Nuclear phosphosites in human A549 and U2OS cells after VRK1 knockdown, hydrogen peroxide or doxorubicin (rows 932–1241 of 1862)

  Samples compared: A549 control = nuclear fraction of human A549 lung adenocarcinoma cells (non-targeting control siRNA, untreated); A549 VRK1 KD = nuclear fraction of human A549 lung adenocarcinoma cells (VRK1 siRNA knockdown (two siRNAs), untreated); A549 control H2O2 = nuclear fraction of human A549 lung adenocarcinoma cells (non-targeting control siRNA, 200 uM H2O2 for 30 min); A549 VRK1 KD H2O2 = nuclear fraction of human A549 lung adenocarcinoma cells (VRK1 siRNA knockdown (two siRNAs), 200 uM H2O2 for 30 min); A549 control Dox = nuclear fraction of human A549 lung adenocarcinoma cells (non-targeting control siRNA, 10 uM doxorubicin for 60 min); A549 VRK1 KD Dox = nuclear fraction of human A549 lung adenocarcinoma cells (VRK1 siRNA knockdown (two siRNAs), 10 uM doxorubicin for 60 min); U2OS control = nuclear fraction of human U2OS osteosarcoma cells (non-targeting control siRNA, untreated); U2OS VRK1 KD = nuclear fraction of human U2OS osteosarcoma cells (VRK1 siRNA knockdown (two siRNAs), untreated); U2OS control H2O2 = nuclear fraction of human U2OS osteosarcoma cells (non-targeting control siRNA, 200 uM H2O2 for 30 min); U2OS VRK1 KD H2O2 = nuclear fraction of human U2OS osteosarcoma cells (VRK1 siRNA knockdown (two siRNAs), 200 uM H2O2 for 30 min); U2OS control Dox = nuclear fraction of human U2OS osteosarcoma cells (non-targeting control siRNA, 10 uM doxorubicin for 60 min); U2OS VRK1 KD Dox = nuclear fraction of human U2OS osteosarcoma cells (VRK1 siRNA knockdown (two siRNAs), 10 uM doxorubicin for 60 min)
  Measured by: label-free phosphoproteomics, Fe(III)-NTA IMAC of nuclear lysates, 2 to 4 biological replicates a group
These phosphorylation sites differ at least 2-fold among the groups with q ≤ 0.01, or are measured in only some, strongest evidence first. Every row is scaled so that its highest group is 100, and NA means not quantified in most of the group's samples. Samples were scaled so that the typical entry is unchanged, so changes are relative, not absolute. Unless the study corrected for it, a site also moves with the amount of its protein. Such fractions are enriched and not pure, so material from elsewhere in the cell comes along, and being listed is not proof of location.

gene name	site	accession	A549 control	A549 VRK1 KD	A549 control H2O2	A549 VRK1 KD H2O2	A549 control Dox	A549 VRK1 KD Dox	U2OS control	U2OS VRK1 KD	U2OS control H2O2	U2OS VRK1 KD H2O2	U2OS control Dox	U2OS VRK1 KD Dox
MSH6	S227	P52701	NA	NA	NA	NA	42	43	18	34	NA	NA	100	99
TCF20	T1671	Q9UGU0	27	42	31	32	41	29	73	85	85	100	68	69
EIF2S2	S2	P20042	100	86	69	71	77	61	55	40	41	37	40	28
CD44	S697	P16070	38	33	34	36	48	44	44	88	41	99	42	100
ZBTB7A	S526	O95365	72	64	54	69	74	100	38	39	36	49	70	90
DDX42	S754	Q86XP3	29	20	54	37	100	68	33	NA	39	NA	78	72
PIK3C2A	S329	O00443	32	26	100	55	33	39	12	17	NA	NA	10	17
MAP3K20	S727	Q9NYL2	68	81	59	53	100	61	24	23	20	17	42	41
BASP1	S219	P80723	100	90	79	72	72	75	22	NA	NA	NA	NA	NA
PCM1	S1500	Q15154	100	79	39	57	76	100	43	23	30	NA	35	29
PPIG	S745	Q13427	45	25	44	26	37	26	100	76	83	62	68	54
NUMA1	S1225	Q14980	23	28	23	25	21	23	87	100	71	76	63	42
MKI67	S827	P46013	30	51	40	42	40	45	98	97	93	100	57	59
TDRD3	S256	Q9H7E2	100	67	48	67	74	71	NA	NA	14	NA	NA	NA
RBMX	S352	P38159	59	64	78	82	45	31	72	74	90	100	46	45
NBN	S432	O60934	58	67	42	53	80	100	44	36	32	35	57	65
PRDM2	S739	Q13029	NA	NA	NA	25	19	NA	100	99	79	90	86	62
MLPH	S337	Q9BV36	68	85	63	100	56	70	21	NA	NA	20	NA	NA
MDC1	S376 and/or T378	Q14676	29	22	22	21	19	30	47	46	59	54	67	100
POGZ	S746	Q7Z3K3	25	24	71	37	71	35	50	69	73	100	61	83
USP42	S611 and/or S612 and/or S615	Q9H9J4	NA	NA	NA	NA	21	NA	84	91	72	83	78	100
ARID1A	S1600	O14497	NA	33	NA	30	28	36	84	100	66	92	62	59
TJP1	S927	Q07157	93	95	84	78	82	100	41	33	38	23	60	43
FAM83H	S925	Q6ZRV2	100	77	69	68	89	79	41	43	38	37	33	40
HMGA2	S44	P52926	22	53	23	52	23	52	77	95	62	100	39	59
SCAF1	S734 and/or S738	Q9H7N4	14	58	66	59	65	54	97	100	72	81	79	75
ZDHHC5	S274	Q9C0B5	NA	NA	NA	NA	17	NA	77	95	NA	100	NA	NA
SYNPO	S909	Q8N3V7	22	NA	NA	NA	NA	NA	63	68	83	83	83	100
SIPA1L3	S146	O60292	NA	54	94	79	100	73	47	33	38	32	38	37
BRD7	S279	Q9NPI1	34	32	33	34	40	41	94	100	81	85	94	81
RBM12B	S591	Q8IXT5	22	28	34	NA	39	30	76	100	66	78	63	62
TP53BP1	S831	Q12888	20	NA	57	42	46	45	37	32	100	75	91	70
CBX3	S97	Q13185	13	NA	NA	NA	14	15	52	43	100	NA	NA	32
HDGFL2	S652	Q7Z4V5	37	29	34	29	57	67	47	66	66	63	100	74
PWP1	S57	Q13610	77	75	64	92	25	21	85	87	94	100	43	49
MBD1	T505	Q9UIS9	13	NA	NA	NA	83	100	NA	NA	NA	NA	46	NA
EEPD1	S554	Q7L9B9	NA	NA	NA	NA	21	NA	85	64	100	70	NA	NA
CIR1	S202	Q86X95	100	31	68	32	82	41	99	39	81	35	87	45
LMO7	S1563	Q8WWI1	37	38	54	65	100	60	NA	NA	20	NA	13	NA
MTCL1	S776	Q9Y4B5	76	100	81	96	77	86	31	41	41	36	30	25
XBP1	S47	P17861	100	77	47	67	55	41	16	NA	NA	NA	NA	NA
ATRX	S656	P46100	100	71	68	47	77	63	33	NA	35	NA	31	17
TFAP4	S124	Q01664	77	72	57	49	35	27	100	85	68	63	74	49
PKP4	S447	Q99569	63	59	100	72	83	84	37	40	14	NA	78	62
HJURP	S473	Q8NCD3	50	54	37	40	61	82	100	100	88	95	95	97
CTTN	S405	Q14247	100	53	59	73	43	73	23	17	28	24	37	40
PLCB4	S890	Q15147	77	56	56	62	90	100	16	NA	NA	NA	NA	NA
SYNPO	S685	Q8N3V7	58	36	41	35	38	42	89	74	87	74	100	96
LYN	Y508	P07948	76	100	44	90	33	70	NA	23	33	33	27	NA
AHNAK2	S280	Q8IVF2	73	40	100	42	56	43	24	NA	29	30	56	45
SP3	S563	Q02447	65	NA	35	38	21	NA	63	65	100	92	94	69
XRCC1	S241	P18887	46	70	24	36	47	61	100	99	68	78	79	87
HDLBP	S31	Q00341	100	72	70	67	88	79	34	29	34	30	47	41
LMO7	S988	Q8WWI1	74	85	76	100	60	77	40	33	41	30	35	32
RMDN3	S46	Q96TC7	36	32	35	42	37	39	84	97	78	100	70	79
LIMA1	S362	Q9UHB6	25	50	31	54	25	37	75	100	65	95	60	78
DBP	S86	Q10586	17	NA	NA	NA	NA	NA	62	70	59	56	76	100
LARP1	S627	Q6PKG0	87	81	68	88	87	100	46	38	42	36	51	58
SRRM2	S2412	Q9UQ35	80	48	100	63	69	58	49	38	41	37	44	19
LARP1	S631	Q6PKG0	87	81	68	88	87	100	46	38	42	36	51	54
RSF1	S397	Q96T23	38	59	26	36	32	52	97	100	64	64	75	78
SLTM	S553	Q9NWH9	30	35	40	43	38	41	81	93	82	100	73	74
ABCC2	S938	Q92887	100	92	76	73	69	68	40	36	32	33	30	31
RBMX/RBMXL1	S249	P38159	35	39	51	51	31	27	66	69	86	100	45	40
TOP2A	S1393	P11388	13	35	21	34	35	54	62	55	73	74	100	99
DMTN	S26	Q08495	100	65	65	53	92	67	30	29	NA	30	37	36
VIM	S430	P08670	38	34	28	39	30	25	35	50	66	100	55	61
CDCA7L	S105 and/or S108 and/or S117	Q96GN5	NA	NA	NA	NA	17	25	73	91	100	72	NA	NA
TOP1	S10	P11387	39	74	64	100	85	79	29	23	48	26	64	39
NKTR	S613	P30414	42	48	34	43	29	NA	100	91	74	69	42	52
MAGI1	S1379	Q96QZ7	24	32	NA	20	21	28	74	53	53	100	39	63
MARCKSL1	T85	P49006	32	NA	NA	NA	24	NA	100	86	70	55	81	57
SYNM	S1044 and/or S1049	O15061	100	66	85	66	59	68	26	14	25	18	21	23
ZNF326	S48	Q5BKZ1	17	NA	NA	NA	43	54	NA	NA	NA	NA	NA	100
RBMX	S88	P38159	28	34	44	52	44	35	52	59	79	100	66	71
BCLAF3	S100	A2AJT9	100	84	89	87	95	94	29	36	42	NA	NA	NA
ADD2	S592	P35612	100	NA	99	77	98	60	20	NA	NA	NA	NA	NA
ATRX	S1348	P46100	54	54	81	48	100	75	25	NA	23	NA	37	NA
IBTK	S1045	Q9P2D0	57	62	79	76	100	81	22	17	NA	30	31	35
TERF2IP	S154	Q9NYB0	50	37	26	33	21	31	91	100	76	76	80	80
CHAMP1	S204 and/or S214	Q96JM3	55	37	43	35	41	42	85	84	82	80	85	100
CCNL1	S335	Q9UK58	30	70	76	63	16	19	100	87	35	70	29	NA
AFF4	S487	Q9UHB7	22	33	31	26	46	34	46	53	45	53	72	100
TENT4B	S484	Q8NDF8	22	NA	74	66	100	32	12	NA	NA	37	NA	NA
HNRNPU	S26	Q00839	71	29	100	75	45	21	12	15	37	27	17	12
RANBP2	S2804	P49792	21	NA	49	NA	NA	NA	82	92	92	100	23	40
TBX3	S456	O15119	28	NA	NA	NA	20	NA	87	100	81	64	84	70
ANKRD17	S2401	O75179	100	71	62	58	74	65	47	32	41	29	38	NA
CDK3/CDK2	T160	Q00526	43	49	29	42	34	50	93	96	82	91	99	100
SHANK2	S968	Q9UPX8	98	94	27	NA	100	93	22	17	NA	NA	35	NA
TJP1	S280	Q07157	53	52	27	50	33	37	94	100	98	89	67	83
SRP72	S621	O76094	69	73	59	80	100	80	NA	31	31	25	38	47
URI1	S442	O94763	63	56	51	62	76	100	30	30	26	32	62	79
ACIN1	S132	Q9UKV3	52	NA	NA	NA	84	72	35	22	37	NA	100	88
SEPTIN5	S225	Q99719	NA	NA	18	NA	14	NA	100	84	63	44	68	58
SYNPO	T746	Q8N3V7	35	30	23	24	24	23	93	100	75	63	59	57
SQSTM1	S207	Q13501	53	100	58	93	47	87	NA	15	NA	NA	NA	24
MED1	S953	Q15648	NA	NA	14	NA	100	100	NA	NA	NA	NA	77	NA
SLTM	S551	Q9NWH9	30	35	40	43	38	41	81	93	82	100	73	74
KRT18	S401	P05783	99	100	78	81	98	41	28	NA	NA	21	NA	NA
MIS18A	S29	Q9NYP9	27	NA	NA	NA	NA	NA	76	100	80	86	60	73
ABLIM1	S353	O14639	49	42	84	60	100	52	28	29	32	26	32	23
POGZ	S1338	Q7Z3K3	NA	NA	NA	NA	NA	NA	94	100	39	59	17	NA
SRRM2	S2272	Q9UQ35	57	46	100	70	93	74	37	29	54	50	53	39
LIMA1	S369	Q9UHB6	15	26	26	31	33	NA	29	48	36	50	35	100
KRI1	S141	Q8N9T8	68	NA	56	NA	68	100	17	NA	NA	NA	NA	NA
RNPS1	S27	Q15287	92	NA	63	21	86	22	53	NA	100	NA	67	NA
LARP4	S722	Q71RC2	100	91	87	96	92	91	49	45	46	41	53	46
NEXN	S569	Q0ZGT2	NA	NA	25	26	14	NA	95	100	90	79	68	85
RIF1	S1157	Q5UIP0	24	NA	50	38	90	83	57	64	78	87	74	100
CBX8	S110	Q9HC52	61	73	51	72	99	100	37	39	36	37	49	44
HECTD4	T2080	Q9Y4D8	80	90	84	91	96	100	28	NA	NA	NA	27	38
PUM1	S209	Q14671	69	84	65	66	87	100	35	27	28	22	40	44
NOP56	S570	O00567	44	49	72	68	100	75	24	19	31	27	38	32
PLEKHG3	S631	A1L390	47	36	35	31	35	32	86	76	100	100	62	75
SIPA1L1	S1433	O43166	51	48	53	46	51	40	87	98	82	89	83	100
MAP4	S1073	P27816	32	37	28	32	40	37	62	47	57	51	82	100
SRRM2	S1443	Q9UQ35	68	100	64	84	49	66	47	NA	12	NA	42	NA
COBL	S962	O75128	20	NA	69	NA	83	61	77	100	70	84	94	99
RPS6	S247	P62753	47	46	54	63	100	77	26	19	24	24	43	25
LMO7	T1048	Q8WWI1	80	100	75	85	55	68	47	44	41	30	30	27
LARP7	S300	Q4G0J3	30	38	100	71	67	43	22	22	42	41	34	19
PLEKHG3	S1081	A1L390	33	34	41	52	46	50	65	70	80	100	82	98
POLR1G	S285	O15446	64	100	52	84	34	52	78	60	52	41	33	28
TCOF1	S583	Q13428	35	45	42	44	50	63	88	91	81	95	94	100
SRRM2	S2740	Q9UQ35	38	24	37	21	29	31	100	60	80	46	68	48
TP53BP2	S737	Q13625	NA	NA	NA	NA	24	30	70	70	62	61	83	100
KIF20B	S1740	Q96Q89	100	66	NA	NA	18	47	70	51	35	35	32	48
CTNND1	S252	O60716	83	68	61	63	100	85	38	38	29	30	41	35
TRIM24	S660	O15164	100	80	70	82	66	78	28	35	25	34	35	45
LIMCH1	S670	Q9UPQ0	93	73	71	69	70	100	26	23	20	23	34	43
HNRNPUL1	S194	Q9BUJ2	98	82	100	92	82	83	49	40	51	39	59	46
GSTZ1	T68 and/or S72 and/or Y78	O43708	NA	NA	NA	NA	38	13	91	NA	82	100	56	NA
PCM1	S1765 and/or S1768 and/or S1776	Q15154	100	64	42	50	59	83	37	24	27	NA	61	59
MLPH	S552	Q9BV36	58	83	82	100	61	54	NA	26	24	32	NA	NA
TMPO	S156	P42166	92	69	64	64	100	74	15	24	22	19	29	29
DDX54	S75	Q8TDD1	63	88	57	91	88	100	38	35	33	37	54	47
VIM	S83	P08670	57	60	49	42	42	33	60	97	80	94	100	79
DLG5	S1666	Q8TDM6	24	35	39	38	50	42	68	93	64	100	62	78
TJP2	S431	Q9UDY2	NA	NA	16	NA	16	20	NA	NA	NA	92	NA	100
GATAD2B	S122	Q8WXI9	57	35	35	37	21	33	72	64	54	43	73	100
LARP1	S774	Q6PKG0	89	85	75	81	100	90	37	36	38	38	46	38
MYO5A	S1115	Q9Y4I1	NA	NA	100	80	NA	NA	NA	NA	NA	NA	14	NA
TMPO	S159	P42166	74	48	77	45	100	48	26	18	18	NA	25	NA
NUMA1	S1991	Q14980	39	NA	35	35	41	32	52	81	69	94	74	100
SERBP1	S25	Q8NC51	100	NA	NA	NA	61	36	NA	NA	NA	16	25	NA
GPRC5C	Y387	Q9NQ84	91	96	75	86	80	100	41	28	35	24	40	32
ABCC1	S915	P33527	79	65	53	45	100	75	NA	27	30	NA	NA	NA
ANLN	S485	Q9NQW6	19	19	31	21	31	36	36	31	61	93	64	100
ANKRD33B	S405	A6NCL7	17	NA	NA	NA	NA	100	NA	NA	NA	NA	NA	NA
NMD3	T470	Q96D46	48	65	45	59	100	78	23	NA	20	NA	64	NA
DHX29	S200	Q7Z478	93	98	86	82	100	83	43	33	29	29	45	41
AFF1	S750	P51825	58	41	70	45	100	68	30	21	32	27	49	40
ZNF638	S1401	Q14966	57	47	42	34	43	38	89	100	74	71	60	53
SAFB2/SAFB	S287	Q14151	24	33	44	50	63	65	54	63	78	86	86	100
STX4	S117	Q12846	70	91	54	100	91	93	41	53	32	55	48	48
LSR	S467	Q86X29	40	72	56	77	90	100	22	25	16	NA	33	30
ZNF185	S468	O15231	67	34	48	39	35	36	73	79	88	79	73	100
SLC16A1	S467	P53985	37	37	32	32	69	45	100	98	83	78	98	85
CYBRD1	S260	Q53TN4	26	29	30	31	53	42	81	85	89	88	100	90
NBN	S343	O60934	NA	NA	85	93	77	51	20	17	74	97	98	100
ZEB1	S995	P37275	22	NA	NA	NA	NA	NA	47	63	47	49	81	100
SSRP1	S444	Q08945	32	43	40	44	96	82	54	64	45	53	100	89
TJP1	S1366	Q07157	28	50	73	65	62	54	81	100	88	99	78	86
BEGAIN	S246	Q9BUH8	19	NA	NA	NA	NA	NA	80	81	72	82	85	100
MDC1	S292	Q14676	NA	NA	NA	NA	24	NA	21	NA	57	67	84	100
DDX52	S22	Q9Y2R4	NA	NA	NA	25	70	55	35	29	44	38	83	100
SF3B1	T328	O75533	44	59	72	69	23	22	81	85	61	100	33	NA
CASC3	S148	O15234	100	86	91	92	36	33	59	55	56	45	40	37
ATAD2	S1243	Q6PL18	23	26	51	63	68	65	67	88	96	100	71	78
STAG2	T1112	Q8N3U4	81	40	57	65	100	72	34	23	17	35	56	36
ACD	T22	Q96AP0	NA	NA	28	NA	15	NA	100	NA	NA	74	NA	80
LARP1	T649	Q6PKG0	72	59	59	67	100	74	29	22	43	23	39	40
CHAMP1	S542	Q96JM3	51	41	44	30	42	43	90	80	91	100	75	86
RBMX/RBMXL1	S251	P38159	31	33	57	55	44	40	66	68	84	100	59	54
DDX5	S520	P17844	NA	22	NA	35	NA	34	58	61	66	60	100	70
SP3	T567	Q02447	59	NA	42	37	20	NA	89	60	80	100	54	66
JMJD1C	T2052	Q15652	19	NA	NA	NA	NA	NA	71	100	59	66	36	52
MIS18BP1	T653	Q6P0N0	20	26	NA	NA	21	NA	100	65	74	65	64	44
MYH9	S1943	P35579	86	77	60	76	90	100	41	39	41	42	60	62
CHD3	S324	Q12873	56	85	94	84	100	79	43	37	39	33	55	60
LIMA1	S686 and/or S698	Q9UHB6	48	55	34	53	33	57	47	55	55	73	54	100
EFR3A	S694	Q14156	100	63	62	52	62	42	52	40	47	35	39	28
SNAP23	S161	O00161	NA	NA	NA	NA	NA	NA	100	97	80	65	36	20
LMNB1	S278	P20700	52	39	NA	35	16	NA	63	85	78	90	70	100
POGZ	T1368	Q7Z3K3	30	29	41	32	44	28	95	100	82	75	74	62
TP53BP1	S119	Q12888	NA	NA	78	45	69	70	31	23	81	66	100	87
SPTBN1	S2341	Q01082	29	48	27	36	33	34	77	92	82	88	91	100
PHRF1	S867	Q9P1Y6	100	89	96	75	86	78	52	49	42	40	57	54
ATRX	S1011 and/or S1012 and/or S1013	P46100	100	72	73	75	88	87	26	NA	26	NA	33	NA
PPP1R18	S368	Q6NYC8	28	40	38	51	27	36	81	100	87	95	78	83
CBX8	S256	Q9HC52	30	40	100	79	96	88	36	42	56	77	39	45
PARD3	S873	Q8TEW0	45	45	42	45	46	41	83	91	100	100	67	75
LARP1	S546	Q6PKG0	NA	100	49	79	NA	90	NA	NA	17	NA	30	NA
MLLT1	S292	Q03111	36	49	44	37	80	68	88	92	84	93	100	96
ZNF608	S964	Q9ULD9	NA	NA	NA	NA	19	NA	94	100	73	74	52	96
PBRM1	S498	Q86U86	19	NA	NA	23	100	94	NA	NA	NA	NA	86	77
MAP1B	S2072	P46821	50	30	47	29	52	50	66	73	51	59	100	98
MIS18BP1	T702	Q6P0N0	NA	NA	22	NA	NA	NA	99	88	99	100	67	50
PSEN1	S43	P49768	37	35	31	36	51	48	70	100	61	78	93	86
MIDEAS	S996	Q6PJG2	35	36	62	54	60	46	79	86	90	100	72	83
PRDM2	S743	Q13029	NA	NA	NA	23	18	NA	92	100	73	77	80	58
ARID1A	S696	O14497	36	24	33	25	30	29	100	97	75	82	64	69
ANLN	S661	Q9NQW6	NA	NA	NA	NA	15	22	36	38	34	32	16	100
PIMREG	S16	Q9BSJ6	NA	NA	NA	NA	NA	22	90	100	NA	84	NA	NA
TNKS1BP1	S1385	Q9C0C2	86	71	90	85	87	100	29	31	47	55	50	55
AFAP1	S342 and/or S343	Q8N556	91	70	79	74	93	100	30	NA	38	43	38	42
NOLC1	S508	Q14978	23	100	NA	66	NA	75	16	NA	NA	NA	NA	NA
MAP7D1	S399	Q3KQU3	100	88	44	82	77	80	40	33	36	34	47	59
USP42	S856	Q9H9J4	19	29	22	32	28	25	48	55	77	87	90	100
ZC3H11A/ZC3H11B	S761	O75152	20	NA	NA	NA	32	NA	72	85	63	100	44	NA
CENPC	T130	Q03188	NA	37	NA	31	39	55	76	100	89	94	66	86
PALM2AKAP2	S979	Q9Y2D5	40	25	19	23	29	28	95	91	88	75	100	90
LARP7	S337 and/or T338	Q4G0J3	62	74	71	77	100	86	42	37	44	37	52	40
ATXN2	S684	Q99700	97	68	62	68	82	100	46	41	38	NA	40	60
NUP107	S11	P57740	49	59	48	39	100	89	52	40	33	36	75	62
AFAP1	S264	Q8N556	72	75	90	82	89	100	36	NA	31	27	NA	NA
SEC61B	S17	P60468	59	70	73	60	100	85	34	34	31	25	35	30
MCM3	T722	P25205	52	44	30	40	29	33	100	83	96	73	71	90
GTF2I	T558	P78347	81	54	54	37	100	71	52	42	41	28	23	30
EPB41L1	S75	Q9H4G0	72	55	41	51	100	62	21	31	24	32	34	31
SON	S1076	P18583	46	36	41	28	42	52	72	77	73	86	100	87
TNKS1BP1	S178	Q9C0C2	92	72	95	87	81	100	30	26	61	68	46	47
LSM14A	S216	Q8ND56	86	90	59	100	80	85	33	34	35	34	40	38
TASOR2	S1541	Q5VWN6	47	56	23	40	25	30	100	92	75	59	52	53
DSG2	S700	Q14126	NA	NA	NA	NA	18	NA	100	77	72	NA	NA	NA
SHROOM2	S313	Q13796	NA	50	24	32	37	34	90	100	71	68	86	79
PAK4	S474	O96013	100	87	59	59	84	77	19	28	23	28	26	32
ZMYND8	S406	Q9ULU4	67	55	52	45	36	32	100	85	64	67	52	47
ATAD2	S342	Q6PL18	22	32	22	33	30	26	77	84	82	100	71	83
PALM2AKAP2	S383	Q9Y2D5	39	20	21	21	22	25	100	76	86	69	85	88
CCM2	S384	Q9BSQ5	40	27	43	25	32	29	93	88	54	93	99	100
FAM83H	S513	Q6ZRV2	100	77	44	64	59	57	32	29	24	31	NA	NA
UTP11	S241	Q9Y3A2	48	100	57	85	26	35	60	54	45	41	27	NA
TCF3	S379	P15923	27	NA	NA	NA	28	32	65	84	53	65	85	100
TRIOBP	S1796	Q9H2D6	72	42	100	73	51	41	45	38	52	34	24	NA
STAU2	S492	Q9NUL3	69	67	70	81	100	78	43	39	37	40	52	47
NUMA1	S395	Q14980	NA	NA	74	64	100	85	NA	NA	25	26	99	68
LIMCH1	S192	Q9UPQ0	97	91	65	61	100	NA	18	NA	NA	NA	36	35
TJP1	S277	Q07157	53	52	27	50	36	37	79	100	98	89	67	83
MIDEAS	S923	Q6PJG2	47	51	51	50	46	46	91	100	91	95	84	93
PPP1R12A	S862	O14974	100	58	56	58	63	74	30	25	42	34	54	52
STAG2	T1109	Q8N3U4	NA	NA	55	54	100	82	NA	NA	18	NA	43	NA
EPS8	S685	Q12929	44	57	64	60	93	100	NA	NA	NA	23	36	50
ATRX	S1352	P46100	54	54	81	48	100	75	25	NA	23	NA	37	NA
TRRAP	S2077	Q9Y4A5	25	24	80	55	72	43	64	66	100	77	56	54
SYNPO	S758	Q8N3V7	48	31	26	24	27	34	100	75	75	52	87	79
ZDHHC8	S675	Q9ULC8	23	NA	NA	NA	30	NA	76	94	76	100	95	74
ZMYND8	S490	Q9ULU4	50	42	32	41	35	50	63	63	51	57	76	100
THRAP3	T874	Q9Y2W1	42	61	32	48	30	40	74	85	80	100	40	49
TP53BP1	T855	Q12888	NA	NA	54	53	23	29	NA	NA	95	100	94	87
GATAD2B	T120	Q8WXI9	59	35	26	37	30	29	80	64	60	49	86	100
LIMA1	S365	Q9UHB6	20	37	44	48	45	35	39	59	55	70	75	100
SRCIN1	S987	Q9C0H9	39	37	50	38	49	31	79	86	80	100	65	76
ZBTB20	T305	Q9HC78	38	NA	NA	NA	23	NA	71	97	84	79	100	NA
MED1	S588	Q15648	22	35	60	45	100	65	29	32	35	47	34	29
RBM12B	S562	Q8IXT5	37	43	35	37	37	49	87	96	97	100	80	88
KAT7	T88	O95251	34	44	26	34	33	49	78	100	78	99	63	68
FAM83H	S870	Q6ZRV2	73	100	84	76	59	58	40	47	38	40	34	20
TRRAP	S2051	Q9Y4A5	20	25	100	54	90	42	24	29	58	90	32	60
DDX54	S644	Q8TDD1	40	49	62	100	50	49	24	25	30	31	25	21
SRSF6	S45	Q13247	36	24	19	21	17	26	65	63	62	59	66	100
SPECC1	S810	Q5M775	89	73	100	77	99	77	48	43	50	46	49	39
SMARCA1	S116	P28370	25	41	25	45	28	50	60	66	56	63	52	100
PARD3	S728	Q8TEW0	NA	40	NA	NA	20	NA	100	95	65	75	57	87
ARHGAP21	S319	Q5T5U3	100	82	66	75	67	70	33	31	34	28	NA	33
RPAP3	S116 and/or S119 and/or S121	Q9H6T3	97	100	NA	76	67	96	38	NA	21	NA	NA	NA
TNKS1BP1	S1554	Q9C0C2	100	58	75	51	49	42	25	24	36	25	33	22
TRIM24	S1042	O15164	80	74	87	76	100	95	41	52	56	59	52	45
EEF1G	T46	P26641	NA	33	NA	79	76	100	24	21	28	NA	47	38
MTCL1	S1514	Q9Y4B5	100	81	58	77	65	77	42	39	31	29	26	NA
WAPL	S77	Q7Z5K2	73	59	45	46	39	35	81	81	66	57	93	100
HDGFL2	S454	Q7Z4V5	37	35	70	49	89	53	54	62	75	84	100	62
NHSL3	S342	Q9P206	100	63	46	43	52	41	37	33	34	34	37	38
BOD1L1	S2986	Q8NFC6	100	77	57	59	32	39	93	98	77	75	67	87
MAP4	S636	P27816	30	24	44	30	27	26	53	67	48	51	57	100
INCENP	S306	Q9NQS7	17	33	NA	NA	NA	NA	64	88	87	100	58	62
SVIL	S968	O95425	32	40	32	37	34	36	87	100	78	82	70	72
PPP1R18	S125	Q6NYC8	35	44	39	44	36	46	80	100	79	84	81	84
ZBTB38	S309	Q8NAP3	28	38	50	27	29	28	78	100	58	91	54	63
VASP	S239	P50552	NA	NA	NA	NA	NA	NA	31	55	NA	60	76	100
ATRX	S1996	P46100	51	45	54	52	100	57	19	NA	NA	NA	16	NA
BRD8	S383	Q9H0E9	21	43	45	32	20	NA	100	83	97	65	NA	NA
PLEC	S149	Q15149	60	82	95	100	93	80	31	32	31	31	37	36
TOMM22	S15	Q9NS69	53	81	97	100	30	35	77	79	55	44	32	19
REPS1	S709	Q96D71	76	100	46	82	63	87	32	34	33	38	40	40
BRCA1	S753	P38398	NA	NA	54	45	NA	NA	26	34	100	92	62	61
BCLAF3	S192	A2AJT9	53	55	100	66	72	53	27	25	29	30	29	NA
MEAF6	T120	Q9HAF1	32	42	30	39	35	41	77	NA	80	84	77	100
SAFB2/SAFB	S233	Q14151	20	NA	27	NA	54	50	56	54	66	63	100	96
PLEKHG3	S423	A1L390	35	37	21	30	35	39	100	70	63	87	60	61
IRF2BP2	S240	Q7Z5L9	50	84	49	100	NA	NA	NA	NA	NA	NA	22	NA
PPP1R18	S195	Q6NYC8	30	34	44	51	30	36	44	51	78	100	55	55
CHD2	S1807	O14647	76	86	100	82	40	23	65	54	67	NA	NA	NA
MDC1	S329 and/or T331	Q14676	33	26	31	25	27	33	75	82	84	94	87	100
ZC3H11A	S290	O75152	33	31	63	55	73	57	61	80	69	100	58	61
EIF2A	S506	Q9BY44	70	56	67	51	100	66	32	26	26	29	33	33
MYEF2	S17	Q9P2K5	100	64	84	63	73	55	45	40	47	42	48	42
SRSF8	S158	Q9BRL6	49	44	37	43	36	41	82	100	74	88	82	97
TERF1	T371	P54274	NA	NA	NA	NA	24	29	94	86	71	100	84	77
EP400P1/EP400	S170	Q6ZTU2	23	27	71	46	50	43	70	92	87	100	53	52
ATRX	S889	P46100	88	87	100	87	54	58	39	23	37	NA	NA	NA
NUP153	T369	P49790	35	36	58	60	100	72	NA	NA	23	NA	51	40
RBBP8	S327	Q99708	63	47	NA	53	24	38	100	100	82	78	81	92
TASOR	S673	Q9UK61	33	29	97	52	100	60	32	34	45	45	44	42
PLD2	S79	O14939	91	72	35	53	100	68	27	40	27	45	42	34
CAV1	S37	Q03135	100	64	81	62	80	63	40	31	48	36	51	43
THRAP3	S444	Q9Y2W1	27	25	100	61	78	40	28	30	51	50	35	28
SRSF7	S231 and/or S233	Q16629	39	NA	NA	NA	18	26	84	98	100	NA	NA	61
MED13L	S817 and/or S826	Q71F56	100	89	93	84	38	66	32	31	36	22	28	31